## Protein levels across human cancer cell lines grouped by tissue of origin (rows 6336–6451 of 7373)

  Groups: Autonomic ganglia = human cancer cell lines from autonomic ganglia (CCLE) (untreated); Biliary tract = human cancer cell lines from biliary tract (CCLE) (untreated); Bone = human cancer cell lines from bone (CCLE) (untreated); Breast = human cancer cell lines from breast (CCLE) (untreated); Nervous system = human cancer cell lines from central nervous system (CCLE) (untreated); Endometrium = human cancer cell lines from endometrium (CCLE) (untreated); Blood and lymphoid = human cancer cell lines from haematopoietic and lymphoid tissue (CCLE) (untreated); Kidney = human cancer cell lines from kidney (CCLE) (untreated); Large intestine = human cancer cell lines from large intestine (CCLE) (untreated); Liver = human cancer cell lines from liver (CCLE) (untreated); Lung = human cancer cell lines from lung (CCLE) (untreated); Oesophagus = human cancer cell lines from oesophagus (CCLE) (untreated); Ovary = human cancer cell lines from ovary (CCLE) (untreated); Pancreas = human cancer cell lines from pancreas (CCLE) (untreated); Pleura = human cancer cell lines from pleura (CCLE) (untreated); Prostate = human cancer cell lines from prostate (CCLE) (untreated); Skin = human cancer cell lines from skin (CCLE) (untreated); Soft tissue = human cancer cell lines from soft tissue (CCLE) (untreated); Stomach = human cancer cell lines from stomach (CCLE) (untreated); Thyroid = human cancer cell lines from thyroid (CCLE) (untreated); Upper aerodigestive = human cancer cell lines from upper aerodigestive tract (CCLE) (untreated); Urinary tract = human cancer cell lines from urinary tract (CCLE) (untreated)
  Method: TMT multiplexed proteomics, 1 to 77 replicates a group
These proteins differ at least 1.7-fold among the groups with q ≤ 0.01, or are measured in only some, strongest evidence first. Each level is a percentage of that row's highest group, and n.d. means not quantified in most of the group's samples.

symbol	protein	Autonomic ganglia	Biliary tract	Bone	Breast	Nervous system	Endometrium	Blood and lymphoid	Kidney	Large intestine	Liver	Lung	Oesophagus	Ovary	Pancreas	Pleura	Prostate	Skin	Soft tissue	Stomach	Thyroid	Upper aerodigestive	Urinary tract
ZMYM4	Zinc finger MYM-type protein 4	70	74	100	64	72	67	64	53	54	62	68	68	77	64	62	64	62	95	51	56	72	83
ZHX3	Zinc fingers and homeoboxes protein 3	81	42	67	69	82	81	59	88	56	65	57	71	94	53	88	93	60	52	55	100	68	67
RNF187	E3 ubiquitin-protein ligase RNF187	61	51	48	57	54	60	100	65	63	56	61	60	53	56	65	75	63	53	49	45	47	76
NOB1	RNA-binding protein NOB1	41	60	66	56	53	68	79	100	68	74	64	64	55	59	99	73	75	86	72	71	55	65
RNF17	RING finger protein 17	n.d.	n.d.	n.d.	38	n.d.	n.d.	n.d.	69	57	66	84	n.d.	60	77	n.d.	n.d.	85	n.d.	n.d.	100	54	n.d.
MON1B	Vacuolar fusion protein MON1 homolog B	50	n.d.	41	53	63	47	53	72	54	47	56	49	50	59	100	40	56	37	58	65	57	57
HSPA13	Heat shock 70 kDa protein 13	89	60	88	60	99	89	49	62	49	50	67	53	72	62	53	100	67	72	53	69	51	75
NETO2	Neuropilin and tolloid-like protein 2	39	n.d.	n.d.	n.d.	n.d.	n.d.	n.d.	n.d.	n.d.	n.d.	n.d.	n.d.	n.d.	n.d.	n.d.	100	n.d.	87	n.d.	32	n.d.	n.d.
NUFIP2	FMR1-interacting protein NUFIP2	55	62	57	68	70	77	100	87	78	75	75	87	63	79	67	68	80	68	77	39	67	88
IFRD2	Interferon-related developmental regulator 2	38	n.d.	43	55	62	n.d.	100	47	71	65	60	56	49	50	n.d.	53	56	53	52	70	43	n.d.
GEMIN5	Gem-associated protein 5	56	76	73	69	63	70	81	75	73	71	68	81	75	59	100	37	66	80	68	93	60	63
GOSR2	Golgi SNAP receptor complex member 2	100	100	68	61	88	63	52	75	57	80	64	61	76	78	62	71	78	62	61	82	91	82
MYC	Myc proto-oncogene protein	n.d.	55	80	53	29	50	71	46	58	59	55	88	57	60	88	100	64	62	56	32	75	79
CHST11	Carbohydrate sulfotransferase 11	n.d.	n.d.	47	n.d.	n.d.	72	n.d.	100	n.d.	n.d.	n.d.	n.d.	74	n.d.	82	n.d.	n.d.	n.d.	n.d.	n.d.	n.d.	n.d.
UBE2Q1	Ubiquitin-conjugating enzyme E2 Q1	91	71	93	82	60	63	100	80	73	69	75	64	76	61	65	81	86	75	76	52	51	61
NDUFS5	NADH dehydrogenase [ubiquinone] iron-sulfur protein 5	100	36	56	47	37	46	65	35	50	49	49	55	49	48	58	53	52	40	43	36	55	44
RNF5	E3 ubiquitin-protein ligase RNF5	100	74	76	62	79	68	71	58	50	80	73	68	65	74	34	70	70	70	66	60	75	91
MTG2	Mitochondrial ribosome-associated GTPase 2	73	n.d.	92	74	75	95	48	66	72	96	72	82	93	93	97	100	75	63	75	92	93	85
RAD54L2	Helicase ARIP4	51	n.d.	67	62	72	78	100	61	79	66	64	80	74	65	53	59	84	70	73	86	55	84
DCTN2	Dynactin subunit 2	80	63	73	69	75	58	100	86	61	63	64	53	56	57	65	64	66	62	67	64	62	70
ASCC3	Activating signal cointegrator 1 complex subunit 3	44	62	50	71	83	50	58	87	61	68	67	70	53	56	90	46	77	78	68	100	73	74
CSTF2	Cleavage stimulation factor subunit 2	85	60	90	69	58	79	100	51	74	81	78	90	75	65	42	81	70	61	71	50	89	84
TUBB1	Tubulin beta-1 chain	76	51	83	57	71	61	63	80	48	60	64	49	58	54	100	55	74	78	53	85	51	60
NDC80	Kinetochore protein NDC80 homolog	80	50	89	82	81	68	98	71	60	73	74	100	65	74	46	81	78	76	63	93	58	92
RMI1	RecQ-mediated genome instability protein 1	56	63	100	56	47	86	57	53	63	56	56	80	53	53	43	76	51	60	52	41	57	69
RPL27	Large ribosomal subunit protein eL27	56	58	58	57	68	46	52	75	54	60	59	51	56	61	75	50	65	78	69	100	68	56
SUZ12	Polycomb protein SUZ12	53	93	83	76	80	92	100	53	77	89	85	100	75	79	55	71	79	95	79	78	88	99
ALG1	Chitobiosyldiphosphodolichol beta-mannosyltransferase	43	70	54	74	68	63	43	82	78	72	65	67	67	74	61	71	74	68	81	100	80	52
MTX1	Metaxin-1	61	100	80	67	77	71	52	72	65	78	76	67	86	82	83	62	77	63	75	63	79	64
TMEM161B	Transmembrane protein 161B	n.d.	n.d.	n.d.	46	n.d.	n.d.	n.d.	48	45	42	60	47	n.d.	n.d.	n.d.	38	83	n.d.	n.d.	100	70	59
ABHD10	Palmitoyl-protein thioesterase ABHD10, mitochondrial	60	88	79	50	49	74	50	51	76	49	63	56	68	76	60	100	63	49	52	55	57	61
TRPV4	Transient receptor potential cation channel subfamily V member 4	33	n.d.	n.d.	n.d.	n.d.	n.d.	n.d.	n.d.	n.d.	n.d.	n.d.	n.d.	n.d.	n.d.	100	n.d.	n.d.	n.d.	n.d.	65	n.d.	n.d.
SF3B5	Splicing factor 3B subunit 5	99	88	100	66	53	90	85	55	63	68	79	85	74	77	58	86	62	82	63	51	79	80
UHRF2	E3 ubiquitin-protein ligase UHRF2	33	68	66	45	43	47	53	37	48	50	46	65	58	46	60	54	47	43	47	100	69	58
ZDHHC17	Palmitoyltransferase ZDHHC17	n.d.	n.d.	74	83	n.d.	n.d.	45	73	59	87	80	55	81	68	n.d.	71	63	100	88	84	82	92
DCTN3	Dynactin subunit 3	55	59	63	61	76	56	49	100	52	58	60	48	55	53	78	54	60	61	54	84	51	58
ADPRS	ADP-ribosylhydrolase ARH3	100	51	58	62	58	59	70	75	59	54	59	52	61	48	56	83	60	64	67	51	44	66
ERLIN2	Erlin-2	71	73	74	67	86	100	40	63	60	53	63	60	62	66	37	63	59	79	74	60	65	61
HDAC3	Histone deacetylase 3	51	100	94	69	73	88	67	69	64	68	72	88	67	75	46	63	66	82	73	66	86	81
ATR	Serine/threonine-protein kinase ATR	41	n.d.	71	82	98	81	59	77	84	77	81	85	92	86	74	94	88	80	86	72	100	68
DLGAP4	Disks large-associated protein 4	96	53	62	89	80	72	100	87	83	82	72	44	61	66	90	76	85	74	94	93	63	75
NAT9	Alpha/beta-tubulin-N-acetyltransferase 9	100	n.d.	n.d.	n.d.	n.d.	n.d.	n.d.	80	n.d.	75	n.d.	35	n.d.	n.d.	n.d.	56	n.d.	59	64	n.d.	n.d.	n.d.
NAXD	ATP-dependent (S)-NAD(P)H-hydrate dehydratase	88	41	69	76	62	60	69	55	100	51	61	61	60	59	58	81	69	53	71	41	62	63
ATP5PO	ATP synthase peripheral stalk subunit OSCP, mitochondrial	86	57	67	50	46	57	36	41	53	57	54	50	60	54	51	100	51	63	45	47	61	45
MYOM2	Myomesin-2	n.d.	n.d.	n.d.	n.d.	n.d.	n.d.	n.d.	n.d.	n.d.	85	n.d.	n.d.	n.d.	n.d.	100	n.d.	n.d.	n.d.	n.d.	33	n.d.	n.d.
RPS25	Small ribosomal subunit protein eS25	71	58	62	75	76	56	90	98	79	68	75	60	72	58	92	63	89	91	86	100	64	67
TRMT1	tRNA (guanine(26)-N(2))-dimethyltransferase	66	100	61	56	51	59	75	75	68	68	61	59	75	53	88	40	63	69	61	92	52	53
SLC4A1AP	Kanadaptin	82	58	84	74	73	100	94	70	72	80	78	94	72	76	60	84	72	68	68	41	86	78
ZFP64	Zinc finger protein 64	79	64	94	70	50	86	100	64	86	67	68	86	87	75	51	68	68	65	94	55	81	68
CHLSN	Protein cholesin	75	100	89	74	89	75	50	72	75	76	83	67	67	81	76	70	73	75	85	83	94	68
SH2B3	SH2B adapter protein 3	n.d.	n.d.	58	n.d.	n.d.	58	n.d.	71	n.d.	n.d.	n.d.	n.d.	n.d.	n.d.	77	n.d.	100	49	n.d.	n.d.	52	n.d.
ERLEC1	Endoplasmic reticulum lectin 1	88	49	59	67	100	55	48	58	58	77	62	64	71	74	54	69	75	62	66	70	85	69
SLC25A15	Mitochondrial ornithine transporter 1	100	94	50	52	52	78	49	52	69	76	61	63	76	66	65	60	72	67	83	49	58	50
GPR108	Protein GPR108	39	61	41	82	90	42	33	79	55	50	58	57	50	59	48	82	55	52	53	100	60	52
CLTB	Clathrin light chain B	48	39	66	76	61	70	58	56	65	46	63	86	79	80	62	73	56	45	83	52	100	69
HSP90AB1	Heat shock protein HSP 90-beta	53	50	62	75	62	65	100	86	69	70	72	59	70	61	90	77	88	86	67	81	57	62
GRAP2	GRB2-related adapter protein 2	n.d.	n.d.	56	n.d.	76	48	100	n.d.	n.d.	n.d.	n.d.	43	n.d.	n.d.	40	n.d.	n.d.	39	73	n.d.	35	n.d.
NFIL3	Nuclear factor interleukin-3-regulated protein	n.d.	44	47	58	35	91	68	66	54	79	61	100	60	65	67	46	45	75	57	54	78	74
NUDCD1	NudC domain-containing protein 1	49	53	58	65	40	45	62	71	51	52	54	49	52	61	100	36	48	47	59	85	48	51
RBM19	Probable RNA-binding protein 19	95	58	52	41	45	55	45	48	46	55	56	64	54	54	100	45	50	61	43	47	51	53
COQ3	Ubiquinone biosynthesis O-methyltransferase, mitochondrial	38	53	81	62	45	78	43	33	64	47	60	74	55	58	35	100	57	48	55	36	70	49
RIDA	2-iminobutanoate/2-iminopropanoate deaminase	100	86	78	78	51	80	86	75	76	71	73	66	69	64	51	86	47	66	57	41	53	45
UBTF	Nucleolar transcription factor 1	83	85	100	62	55	89	73	59	66	75	71	68	64	63	46	70	65	71	60	56	81	72
BCKDHA	2-oxoisovalerate dehydrogenase subunit alpha, mitochondrial	90	75	72	59	59	82	76	50	67	70	67	57	64	71	38	100	53	68	55	41	52	81
NIPAL1	Magnesium transporter NIPA3	n.d.	n.d.	47	54	62	47	35	88	46	n.d.	49	68	49	69	54	n.d.	52	52	n.d.	100	63	n.d.
MIX23	Mitochondrial matrix import factor 23	65	41	100	55	57	72	85	52	75	87	74	88	87	81	54	87	67	59	65	62	82	82
SLC37A1	Glucose-6-phosphate exchanger SLC37A1	n.d.	43	n.d.	99	n.d.	n.d.	n.d.	n.d.	n.d.	n.d.	n.d.	45	n.d.	n.d.	n.d.	100	n.d.	n.d.	n.d.	n.d.	n.d.	n.d.
ARL5B	ADP-ribosylation factor-like protein 5B	n.d.	63	34	53	35	47	39	64	45	59	44	55	49	51	33	41	39	41	54	100	54	45
MLLT1	Protein ENL	92	73	100	73	75	89	82	49	76	75	87	90	85	77	58	91	85	86	63	54	80	95
USP30	Ubiquitin carboxyl-terminal hydrolase 30	49	n.d.	100	96	98	69	54	81	79	78	82	62	75	87	75	86	81	61	76	95	75	71
APBA3	Amyloid-beta A4 precursor protein-binding family A member 3	n.d.	n.d.	32	42	51	51	33	49	45	n.d.	46	48	51	59	100	58	n.d.	37	64	48	51	54
FDPS	Farnesyl pyrophosphate synthase	86	70	62	72	57	46	100	77	75	63	67	48	69	65	76	55	75	65	65	44	46	46
RPS3A	Small ribosomal subunit protein eS1	42	57	67	65	70	45	76	82	73	70	67	59	65	66	88	50	75	86	72	100	71	59
DDX27	Probable ATP-dependent RNA helicase DDX27	49	90	71	64	66	79	52	70	70	84	72	87	81	69	90	53	78	74	78	72	100	73
SCO2	Protein SCO2 homolog, mitochondrial	47	55	68	84	63	98	59	64	69	94	80	73	81	75	65	100	86	76	57	65	63	77
FKBP15	FK506-binding protein 15	40	47	62	61	81	58	52	74	55	51	57	65	62	58	67	52	69	58	55	100	63	65
EYA4	Eyes absent homolog	n.d.	n.d.	100	n.d.	n.d.	n.d.	n.d.	n.d.	n.d.	n.d.	n.d.	n.d.	n.d.	n.d.	37	n.d.	n.d.	n.d.	n.d.	n.d.	n.d.	n.d.
DEPDC5	GATOR1 complex protein DEPDC5	n.d.	n.d.	58	n.d.	80	n.d.	100	75	77	n.d.	n.d.	n.d.	72	n.d.	68	56	77	91	n.d.	42	n.d.	n.d.
DLAT	Dihydrolipoyllysine-residue acetyltransferase component of pyruvate dehydrogenase complex, mitochondrial	63	57	87	86	61	100	78	47	79	89	82	66	83	82	65	99	68	73	70	61	65	65
METTL15	12S rRNA N(4)-cytidine methyltransferase METTL15	95	96	60	53	56	68	48	61	64	70	59	69	74	74	100	54	54	72	66	77	67	57
TLK1	Serine/threonine-protein kinase tousled-like 1	58	71	61	77	62	67	100	76	82	74	75	64	71	79	74	63	62	75	78	62	65	70
NUDT16L1	Tudor-interacting repair regulator protein	89	61	85	88	70	93	74	72	74	85	64	59	67	79	57	58	52	100	70	55	73	46
NSD3	Histone-lysine N-methyltransferase NSD3	88	48	100	60	57	58	66	37	51	46	59	75	62	55	34	55	54	58	57	41	55	59
MTSS2	Protein MTSS 2	85	n.d.	48	80	94	50	50	100	42	67	65	44	39	59	100	48	69	71	57	65	57	62
MAP2K4	Dual specificity mitogen-activated protein kinase kinase 4	40	80	56	73	58	58	77	64	63	60	59	50	47	38	100	60	61	65	75	58	49	39
MAK16	Protein MAK16 homolog	61	71	94	60	57	92	60	66	63	80	81	80	80	65	75	70	77	100	73	80	77	74
VPS51	Vacuolar protein sorting-associated protein 51 homolog	51	61	48	78	78	58	69	80	84	80	73	68	74	71	100	78	76	64	80	81	70	59
RPS14	Small ribosomal subunit protein uS11	87	52	71	72	76	63	92	88	75	72	73	73	71	66	100	77	81	82	79	89	81	66
AGPAT3	1-acyl-sn-glycerol-3-phosphate acyltransferase gamma	45	62	49	52	60	42	38	68	60	55	43	42	40	60	60	66	49	37	60	100	52	53
BAG5	BAG family molecular chaperone regulator 5	50	100	58	71	55	73	57	43	65	51	66	70	67	59	52	60	56	58	64	70	58	57
PIP5K1A	Phosphatidylinositol 4-phosphate 5-kinase type-1 alpha	70	52	71	56	58	82	42	79	41	58	58	58	76	52	57	64	57	100	71	54	66	62
MRRF	Ribosome-recycling factor, mitochondrial	96	65	50	70	51	80	75	57	90	61	68	95	67	88	57	100	55	54	71	48	90	63
IMMP1L	Mitochondrial inner membrane protease subunit 1	n.d.	67	n.d.	64	56	100	52	67	n.d.	68	56	58	37	83	53	65	49	56	75	33	74	54
ALKBH2	DNA oxidative demethylase ALKBH2	91	77	78	50	35	67	67	34	46	54	53	56	46	48	32	100	54	62	56	33	30	45
KLHL13	Kelch-like protein 13	100	n.d.	67	57	56	75	39	57	61	50	47	61	60	55	86	55	56	65	39	62	60	56
TGFB1	Transforming growth factor beta-1 proprotein	80	100	95	54	87	64	79	58	53	61	58	86	54	48	47	39	48	54	51	72	76	80
CPNE1	Copine-1	76	48	48	51	34	42	76	74	51	69	47	53	46	51	47	48	55	53	69	100	49	43
TAF5	Transcription initiation factor TFIID subunit 5	87	76	98	73	65	95	85	61	76	89	81	88	85	79	56	79	64	100	79	69	77	78
RNF20	E3 ubiquitin-protein ligase BRE1A	100	53	72	63	53	84	56	50	52	59	62	78	62	64	48	60	59	69	58	50	73	69
TOPBP1	DNA topoisomerase 2-binding protein 1	55	60	100	54	50	76	65	39	55	55	62	84	58	53	44	53	60	52	59	42	70	54
LMAN2	Vesicular integral-membrane protein VIP36	69	71	49	78	100	72	52	48	62	62	67	64	81	73	72	65	60	55	68	61	61	57
KIF16B	Kinesin-like protein KIF16B	70	100	56	59	80	54	51	72	67	66	64	61	57	69	90	73	89	48	74	52	59	56
RPAP1	RNA polymerase II-associated protein 1	100	73	61	60	63	49	80	89	65	67	58	55	59	51	80	50	73	75	69	76	58	52
GNS	N-acetylglucosamine-6-sulfatase	100	96	73	56	93	80	44	75	52	70	58	51	58	73	74	69	85	57	57	43	55	50
ETFB	Electron transfer flavoprotein subunit beta	49	100	35	55	47	54	35	49	57	68	51	64	45	60	46	65	44	43	47	47	61	33
KIF3B	Kinesin-like protein KIF3B	100	53	49	55	57	47	39	77	55	47	53	58	58	55	73	55	60	53	46	71	44	51
NUDT11	Diphosphoinositol polyphosphate phosphohydrolase 3-beta	n.d.	n.d.	n.d.	n.d.	n.d.	n.d.	n.d.	n.d.	n.d.	n.d.	n.d.	n.d.	n.d.	n.d.	100	n.d.	n.d.	n.d.	30	n.d.	n.d.	n.d.
TOR3A	Torsin-3A	62	100	64	81	78	69	62	60	66	52	75	79	85	66	34	69	57	99	48	45	67	66
SART3	Spliceosome associated factor 3, U4/U6 recycling protein	67	84	75	67	73	74	100	79	89	78	83	72	82	81	86	90	70	87	94	51	86	76
PDK3	[Pyruvate dehydrogenase (acetyl-transferring)] kinase isozyme 3, mitochondrial	38	79	39	71	84	67	45	49	75	56	63	48	43	49	65	71	100	61	74	64	58	50
MRPS17		76	100	56	67	65	79	50	46	71	74	69	65	69	71	74	92	66	81	60	96	85	57
PHF6	PHD finger protein 6	92	66	92	56	53	78	100	51	68	53	72	62	75	57	63	77	63	57	62	71	69	91
STIM1	Stromal interaction molecule 1	57	64	46	57	55	59	59	100	61	65	54	52	51	70	54	64	50	33	41	64	78	76
DAXX	Death domain-associated protein 6	77	66	100	76	64	94	80	66	65	66	79	79	77	70	57	69	70	76	65	52	88	91
NOL9	Polynucleotide 5'-hydroxyl-kinase NOL9	32	82	57	53	61	57	51	50	55	69	57	64	68	50	100	46	60	69	58	93	63	45
METTL18	Histidine protein methyltransferase 1 homolog	n.d.	85	65	70	58	66	100	56	55	n.d.	68	84	56	50	58	71	55	56	72	67	59	n.d.